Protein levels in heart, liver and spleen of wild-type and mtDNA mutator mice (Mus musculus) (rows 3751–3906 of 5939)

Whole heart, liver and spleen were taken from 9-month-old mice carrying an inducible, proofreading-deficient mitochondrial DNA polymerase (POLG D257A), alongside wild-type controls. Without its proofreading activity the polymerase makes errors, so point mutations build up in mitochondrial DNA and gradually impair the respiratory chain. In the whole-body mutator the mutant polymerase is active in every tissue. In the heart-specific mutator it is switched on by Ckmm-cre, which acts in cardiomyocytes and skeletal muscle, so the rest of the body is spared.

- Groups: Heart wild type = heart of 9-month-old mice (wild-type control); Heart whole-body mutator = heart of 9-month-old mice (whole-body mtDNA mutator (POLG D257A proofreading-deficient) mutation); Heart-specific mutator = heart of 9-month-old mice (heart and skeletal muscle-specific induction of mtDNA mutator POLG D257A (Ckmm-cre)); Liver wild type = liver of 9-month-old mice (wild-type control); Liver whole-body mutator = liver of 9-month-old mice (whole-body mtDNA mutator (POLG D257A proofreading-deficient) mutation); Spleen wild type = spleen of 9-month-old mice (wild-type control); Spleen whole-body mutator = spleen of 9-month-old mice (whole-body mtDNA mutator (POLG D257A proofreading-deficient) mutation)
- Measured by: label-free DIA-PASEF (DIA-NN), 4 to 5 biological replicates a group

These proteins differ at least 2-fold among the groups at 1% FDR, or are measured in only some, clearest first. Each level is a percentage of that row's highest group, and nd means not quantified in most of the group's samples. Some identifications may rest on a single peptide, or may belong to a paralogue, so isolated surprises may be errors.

| Gene name | Protein | Heart wild type | Heart whole-body mutator | Heart-specific mutator | Liver wild type | Liver whole-body mutator | Spleen wild type | Spleen whole-body mutator |
| --- | --- | --- | --- | --- | --- | --- | --- | --- |
| Cep55 | Centrosomal protein of 55 kDa | nd | nd | 27 | 100 | 72 | 51 | 68 |
| Coro1c | Coronin-1C | 48 | 56 | 46 | 52 | 70 | 94 | 100 |
| Myh4 | Myosin-4 | 90 | 100 | 58 | nd | nd | 21 | nd |
| Fnbp1l | Formin-binding protein 1-like | 90 | 100 | 83 | 65 | 58 | 41 | 39 |
| Ppat | Amidophosphoribosyltransferase | 41 | 45 | 44 | 49 | 48 | 52 | 100 |
| Ascc2 | Activating signal cointegrator 1 complex subunit 2 | 39 | 39 | nd | 97 | 100 | 60 | 83 |
| Atp6v1a | V-type proton ATPase catalytic subunit A | 45 | 50 | 46 | 61 | 79 | 80 | 100 |
| Pusl1 | tRNA pseudouridine synthase-like 1 | nd | 65 | 51 | 79 | 100 | 28 | 59 |
| Gmppb | Mannose-1-phosphate guanylyltransferase catalytic subunit beta | 51 | 44 | 45 | 100 | 85 | 71 | 60 |
| Syngr2 | Synaptogyrin-2 | 56 | 58 | 55 | 40 | 41 | 98 | 100 |
| Cd177 | CD177 antigen | nd | 98 | nd | 7 | 11 | 39 | 100 |
| Txnrd3 | Thioredoxin reductase 3 | 99 | 96 | 100 | 62 | 62 | 41 | 50 |
| Odr4 | Protein odr-4 homolog | 62 | 61 | 65 | 100 | 91 | 44 | 43 |
| Wnk1 | Serine/threonine-protein kinase WNK1 | 79 | 77 | 75 | 45 | 47 | 91 | 100 |
| Gngt2 | Guanine nucleotide-binding protein G(I)/G(S)/G(O) subunit gamma-T2 | nd | 45 | 44 | nd | 21 | 100 | 67 |
| HC | MAb 110 heavy chain | 60 | 98 | 100 | 46 | 66 | 24 | 20 |
| Ran | GTP-binding nuclear protein Ran | 47 | 49 | 47 | 56 | 49 | 100 | 97 |
| Reep3 | Receptor expression-enhancing protein 3 | 100 | 31 | nd | 88 | 88 | 30 | 29 |
| Akap8 | A-kinase anchor protein 8 | 43 | 39 | 39 | 44 | 41 | 100 | 98 |
| Ocrl | Inositol polyphosphate 5-phosphatase OCRL | 86 | 85 | 74 | 43 | 45 | 71 | 100 |
| Homer3 | Homer protein homolog 3 | 71 | 87 | 74 | 38 | 42 | 87 | 100 |
| Mia2 | Melanoma inhibitory activity protein 2 | 34 | 34 | 38 | 100 | 83 | 32 | 31 |
| Cd209b | CD209 antigen-like protein B | nd | nd | nd | nd | nd | 100 | 22 |
| Rps6ka3 | Ribosomal protein S6 kinase alpha-3 | 62 | 61 | 60 | 42 | 48 | 100 | 82 |
| Isoc1 | Isochorismatase domain-containing protein 1 | 67 | 61 | 70 | 100 | 92 | 60 | 47 |
| Sike1 | Suppressor of IKBKE 1 | 59 | 57 | 63 | 37 | 34 | 100 | 70 |
| Gorasp2 | Golgi reassembly-stacking protein 2 | 48 | 54 | 51 | 100 | 86 | 69 | 64 |
| Alg11 | GDP-Man:Man(3)GlcNAc(2)-PP-Dol alpha-1,2-mannosyltransferase | 48 | 39 | 41 | 79 | 100 | 36 | 41 |
| Strn4 | Striatin-4 | 88 | 100 | 95 | 46 | 47 | 87 | 81 |
| Nudt15 | Nucleotide triphosphate diphosphatase NUDT15 | 98 | 82 | 100 | nd | nd | 55 | 37 |
| Dmac2 | Distal membrane-arm assembly complex protein 2 | 77 | 76 | 100 | 41 | 58 | 36 | 29 |
| Lsm4 | U6 snRNA-associated Sm-like protein LSm4 | 41 | 47 | 48 | 53 | 52 | 100 | 74 |
| Stom | Stomatin | 93 | 77 | 100 | 40 | 46 | 49 | 67 |
| Zranb2 | Zinc finger Ran-binding domain-containing protein 2 | 37 | 37 | 49 | 58 | 52 | 94 | 100 |
| Trim25 | E3 ubiquitin/ISG15 ligase TRIM25 | 42 | 52 | 49 | 100 | 91 | 70 | 77 |
| Kank1 | KN motif and ankyrin repeat domains 1 | 70 | 100 | 66 | 95 | 81 | 31 | 33 |
| Pgam5 | Serine/threonine-protein phosphatase PGAM5, mitochondrial | 39 | 46 | 45 | 66 | 89 | 63 | 100 |
| Luc7l3 | Luc7-like protein 3 | 28 | 33 | 42 | 78 | 57 | 90 | 100 |
| Cep68 | Centrosomal protein of 68 kDa | 98 | 78 | 100 | 48 | 34 | 48 | nd |
| Ptrhd1 | Putative peptidyl-tRNA hydrolase PTRHD1 | 100 | 88 | 85 | 45 | 47 | 68 | 48 |
| Ppm1b | Protein phosphatase 1B | 76 | 71 | 80 | 100 | 93 | 44 | 44 |
| Ano6 | Anoctamin-6 | 62 | 81 | 59 | 37 | 51 | 100 | 99 |
| Ormdl1 | ORM1-like protein 1 | nd | nd | 34 | 100 | 79 | 40 | 34 |
| Parp14 | Protein mono-ADP-ribosyltransferase PARP14 | 39 | 46 | 40 | 90 | 100 | 86 | 91 |
| Vamp3 | Vesicle-associated membrane protein 3 | 96 | 95 | 100 | 35 | 36 | 70 | 71 |
| Trdn | Triadin | 100 | 92 | 76 | nd | nd | nd | 34 |
| Tmem35a | Novel acetylcholine receptor chaperone | 44 | 67 | 29 | nd | nd | 72 | 100 |
| Cbll1 | E3 ubiquitin-protein ligase Hakai | 34 | 27 | 31 | 50 | 55 | 100 | 93 |
| Q8K039 | Uncharacterized protein KIAA1143 homolog | nd | 28 | nd | 25 | 23 | 100 | 86 |
| Polr2g | DNA-directed RNA polymerase II subunit RPB7 | 48 | 44 | 42 | 45 | 45 | 100 | 75 |
| Ifi204 | Interferon-activable protein 204 | 43 | 52 | 53 | 49 | 68 | 100 | 97 |
| Fdxr | NADPH:adrenodoxin oxidoreductase, mitochondrial | 76 | 80 | 75 | 84 | 100 | 43 | 57 |
| Cpsf6 | Cleavage and polyadenylation specificity factor subunit 6 | 47 | 43 | 44 | 63 | 62 | 100 | 93 |
| Cdc42bpb | Serine/threonine-protein kinase MRCK beta | 54 | 59 | 56 | 100 | 85 | 49 | 47 |
| Arl1 | ADP-ribosylation factor-like protein 1 | 51 | 51 | 52 | 100 | 92 | 45 | 50 |
| Mocs3 | Adenylyltransferase and sulfurtransferase MOCS3 | 42 | 47 | 51 | 100 | 90 | 42 | 42 |
| Eif2ak1 | Eukaryotic translation initiation factor 2-alpha kinase 1 | nd | nd | nd | 100 | 100 | 21 | 30 |
| B3gat3 | Galactosylgalactosylxylosylprotein 3-beta-glucuronosyltransferase 3 | 55 | 71 | 70 | 100 | 83 | 40 | 39 |
| Glipr2 | Golgi-associated plant pathogenesis-related protein 1 | nd | 57 | nd | 26 | 30 | 100 | 99 |
| Eif3e | Eukaryotic translation initiation factor 3 subunit E | 41 | 42 | 47 | 82 | 80 | 67 | 100 |
| Senp8 | Sentrin-specific protease 8 | 100 | 93 | 88 | 37 | 44 | 64 | 53 |
| Ercc2 | General transcription and DNA repair factor IIH helicase subunit XPD | 46 | 58 | 35 | 90 | 89 | 98 | 100 |
| Eral1 | GTPase Era, mitochondrial | 95 | 90 | 100 | 73 | 93 | 36 | 86 |
| Rarres2 | Retinoic acid receptor responder protein 2 | nd | 57 | 66 | 100 | 97 | 33 | 30 |
| Ppt2 | Lysosomal thioesterase PPT2 | 41 | 41 | 47 | 76 | 93 | 68 | 100 |
| Abi3 | ABI gene family member 3 | nd | 52 | 49 | 41 | 36 | 100 | 64 |
| Sdc4 | Syndecan-4 | nd | nd | nd | 100 | 59 | 53 | 36 |
| Dffa | DNA fragmentation factor subunit alpha | 85 | 76 | 69 | 36 | 33 | 100 | 54 |
| Msh6 | DNA mismatch repair protein Msh6 | 33 | 20 | 32 | 35 | 32 | 80 | 100 |
| Tbc1d24 | TBC1 domain family member 24 | 85 | 94 | 100 | 73 | 79 | 26 | 34 |
| Ctbp1 | C-terminal-binding protein 1 | 95 | 88 | 100 | 46 | 48 | 96 | 86 |
| Mrpl41 | Large ribosomal subunit protein mL41 | 81 | 100 | 69 | 43 | 49 | 29 | 33 |
| Nfkb1 | Nuclear factor NF-kappa-B p105 subunit | 49 | 53 | 54 | 43 | 40 | 100 | 79 |
| Atp6v1h | V-type proton ATPase subunit H | 43 | 50 | 50 | 77 | 95 | 81 | 100 |
| Plpbp | Pyridoxal phosphate homeostasis protein | 98 | 100 | 99 | 96 | 91 | 48 | 56 |
| Nostrin | Nostrin | nd | 66 | 90 | 100 | 84 | 41 | 21 |
| Trir | Telomerase RNA component interacting RNase | 30 | 40 | 35 | 27 | 28 | 100 | 57 |
| Trappc10 | Trafficking protein particle complex subunit 10 | 100 | 83 | 88 | 48 | 48 | 44 | 46 |
| Sacm1l | Phosphatidylinositol-3-phosphatase SAC1 | 64 | 61 | 65 | 96 | 100 | 45 | 49 |
| Nop53 | Ribosome biogenesis protein NOP53 | 34 | 31 | 35 | 58 | 44 | 70 | 100 |
| Bysl | Bystin | 25 | 28 | 42 | 49 | 46 | 68 | 100 |
| Pcnt | Pericentrin | 98 | 86 | 100 | 42 | 47 | 79 | 90 |
| Psap | Prosaposin | 22 | 26 | 25 | 23 | 23 | 100 | 56 |
| Q3THE6 | Ferritin | 31 | 16 | 41 | nd | 35 | 100 | 56 |
| Safb2 | Scaffold attachment factor B2 | 34 | 34 | 36 | 47 | 49 | 100 | 71 |
| Larp1b | La ribonucleoprotein 1B | 55 | 59 | 60 | 100 | 73 | 32 | 47 |
| Parp16 | Protein mono-ADP-ribosyltransferase PARP16 | 86 | 54 | nd | 100 | 78 | 36 | 32 |
| Hdgf | Hepatoma-derived growth factor | 35 | 38 | 38 | 66 | 81 | 100 | 92 |
| Rapgef4 | Rap guanine nucleotide exchange factor 4 | nd | nd | nd | 57 | 100 | 26 | nd |
| Dctn6 | Dynactin subunit 6 | 75 | 100 | 88 | 45 | 40 | 53 | 61 |
| Nup155 | Nuclear pore complex protein Nup155 | 41 | 46 | 44 | 62 | 61 | 73 | 100 |
| Cct5 | T-complex protein 1 subunit epsilon | 49 | 47 | 49 | 88 | 78 | 65 | 100 |
| Rapgef1 | CRK SH3-binding GNRP | 83 | 81 | 85 | 48 | 39 | 100 | 63 |
| Mif4gd | MIF4G domain-containing protein | 45 | 47 | 58 | 100 | 97 | 45 | 30 |
| Ggct | Gamma-glutamylcyclotransferase | 100 | 87 | 90 | 49 | 38 | 74 | 38 |
| Cct8 | T-complex protein 1 subunit theta | 52 | 48 | 52 | 100 | 83 | 69 | 100 |
| Cdk2 | Cyclin-dependent kinase 2 | 30 | nd | 33 | 49 | 43 | 77 | 100 |
| Ap2m1 | AP-2 complex subunit mu | 49 | 55 | 51 | 95 | 100 | 58 | 67 |
| Dnajb9 | DnaJ homolog subfamily B member 9 | nd | nd | nd | 100 | 87 | 37 | 27 |
| Smarcal1 | SWI/SNF-related matrix-associated actin-dependent regulator of chromatin subfamily A-like protein 1 | 59 | nd | 100 | 32 | 24 | 54 | 47 |
| A0A0A0UCD5 | Envelope protein | nd | nd | nd | 25 | 32 | 100 | 59 |
| Cltc | Clathrin heavy chain 1 | 50 | 56 | 49 | 95 | 100 | 74 | 73 |
| Gars1 | Glycine--tRNA ligase | 50 | 61 | 52 | 43 | 47 | 43 | 100 |
| Sdhaf4 | Succinate dehydrogenase assembly factor 4, mitochondrial | 95 | 100 | 93 | 39 | 30 | 27 | 41 |
| Alg12 | Dol-P-Man:Man(7)GlcNAc(2)-PP-Dol alpha-1,6-mannosyltransferase | 41 | 47 | 40 | 100 | 80 | 47 | 35 |
| Hspa4l | Heat shock 70 kDa protein 4L | 100 | 97 | 92 | 62 | 52 | 50 | 64 |
| Actn4 | Alpha-actinin-4 | 42 | 55 | 43 | 99 | 100 | 71 | 68 |
| Pgap1 | GPI inositol-deacylase | 40 | 30 | 34 | 89 | 100 | 67 | 56 |
| Thoc6 | THO complex subunit 6 homolog | 39 | 42 | 39 | 65 | 67 | 93 | 100 |
| Col6a3 | Collagen alpha-3(VI) chain | 72 | 100 | 90 | 18 | 9 | 22 | 34 |
| Nhlrc3 | NHL repeat-containing protein 3 | 34 | 35 | 31 | 96 | 100 | 78 | 86 |
| Dhrs13 | Dehydrogenase/reductase SDR family member 13 | 94 | 71 | 84 | 100 | 91 | 35 | 61 |
| Ddx51 | ATP-dependent RNA helicase DDX51 | nd | nd | 31 | 63 | 63 | 73 | 100 |
| Lpp | Lipoma-preferred partner homolog | 38 | 53 | 38 | 65 | 66 | 100 | 80 |
| Ghdc | GH3 domain-containing protein | 90 | 73 | 93 | 100 | 96 | 45 | 35 |
| Map7 | Ensconsin | 64 | 81 | 74 | 100 | 75 | 32 | 53 |
| Cgnl1 | Cingulin-like protein 1 | 40 | 46 | 41 | 100 | 84 | 41 | 38 |
| Sart3 | Spliceosome associated factor 3, U4/U6 recycling protein | 47 | 48 | 48 | 58 | 58 | 100 | 85 |
| Eprs1 | Bifunctional glutamate/proline--tRNA ligase | 66 | 50 | 62 | 100 | 82 | 45 | 77 |
| Virma | Protein virilizer homolog | 33 | 100 | 37 | 13 | 12 | 20 | 20 |
| Wdr45b | WD repeat domain phosphoinositide-interacting protein 3 | 100 | 86 | 90 | 48 | 53 | 45 | 47 |
| Trip4 | Activating signal cointegrator 1 | 38 | 36 | 37 | 100 | 85 | 57 | 62 |
| Psmd5 | 26S proteasome non-ATPase regulatory subunit 5 | 50 | 47 | 50 | 100 | 85 | 71 | 80 |
| Wdr76 | WD repeat-containing protein 76 | nd | nd | nd | nd | 20 | 100 | 96 |
| Tmem41b | Transmembrane protein 41B | 100 | 85 | 92 | 65 | 61 | 38 | 46 |
| Ncapg | Non-SMC condensin I complex, subunit G | nd | 16 | nd | nd | 11 | 44 | 100 |
| Crnkl1 | Crooked neck-like protein 1 | 31 | 44 | 38 | 52 | 57 | 100 | 94 |
| Add3 | Gamma-adducin | 51 | 67 | 55 | 44 | 45 | 100 | 76 |
| Arid1b | AT-rich interactive domain-containing protein 1B | 35 | 34 | 37 | 45 | 48 | 100 | 68 |
| Cul4b | Cullin-4B | 48 | 50 | 54 | 100 | 88 | 89 | 96 |
| Tatdn1 | Deoxyribonuclease TATDN1 | 94 | 97 | 100 | 75 | 69 | 43 | 47 |
| Crmp1 | Dihydropyrimidinase-related protein 1 | nd | nd | nd | nd | nd | 100 | 21 |
| Castor2 | Cytosolic arginine sensor for mTORC1 subunit 2 | 88 | 100 | 83 | nd | nd | 46 | 34 |
| Vtn | Vitronectin | 75 | 100 | 80 | 76 | 86 | 52 | 40 |
| Prkd2 | Serine/threonine-protein kinase D2 | 46 | 49 | 45 | 40 | 43 | 100 | 64 |
| Emd | Emerin | 70 | 69 | 69 | 37 | 44 | 100 | 80 |
| Ankrd13b | Uncharacterized protein | 59 | 13 | 43 | 35 | 12 | 100 | 51 |
| Med7 | Mediator of RNA polymerase II transcription subunit 7 | 32 | 31 | 35 | 44 | 36 | 82 | 100 |
| Sdcbp | Syntenin-1 | 79 | 98 | 66 | 29 | 37 | 92 | 100 |
| Cdc16 | Cell division cycle protein 16 homolog | 65 | 62 | 63 | 51 | 44 | 84 | 100 |
| Sec62 | Translocation protein SEC62 | 43 | 41 | 46 | 100 | 91 | 55 | 64 |
| Ppp1r8 | Nuclear inhibitor of protein phosphatase 1 | 40 | 39 | 41 | 62 | 57 | 94 | 100 |
| Pgk2 | Phosphoglycerate kinase 2 | 74 | 90 | 100 | 44 | 42 | 22 | 19 |
| Bax | Apoptosis regulator BAX | 39 | 46 | 39 | 55 | 60 | 100 | 100 |
| Dab2ip | Disabled homolog 2-interacting protein | 100 | 80 | 92 | 42 | 44 | 57 | 47 |
| Scfd1 | Sec1 family domain-containing protein 1 | 52 | 49 | 47 | 100 | 87 | 70 | 67 |
| Chchd5 | Coiled-coil-helix-coiled-coil-helix domain-containing protein 5 | 89 | 99 | 100 | 47 | 64 | 26 | 31 |
| Wls | Protein wntless homolog | 99 | 76 | 100 | 42 | 43 | 62 | 68 |
| Dnttip2 | Deoxynucleotidyltransferase terminal-interacting protein 2 | 31 | nd | nd | 35 | 31 | 81 | 100 |
| Slc37a2 | Glucose-6-phosphate exchanger SLC37A2 | nd | 20 | nd | 26 | 31 | 100 | 99 |
| Lars1 | Leucine--tRNA ligase, cytoplasmic | 46 | 46 | 47 | 80 | 69 | 45 | 100 |
| Clec2d | C-type lectin domain family 2 member D | nd | 36 | 36 | 72 | 72 | 100 | 53 |
| Clec1b | C-type lectin domain family 1 member B | nd | 33 | nd | 27 | 44 | 87 | 100 |
| Ark2n | Protein ARK2N | 33 | 30 | 63 | 21 | 28 | 65 | 100 |
| Septin11 | Septin-11 | 58 | 72 | 57 | 46 | 55 | 100 | 93 |
| Ctbp2 | C-terminal-binding protein 2 | 65 | 79 | 62 | 38 | 46 | 89 | 100 |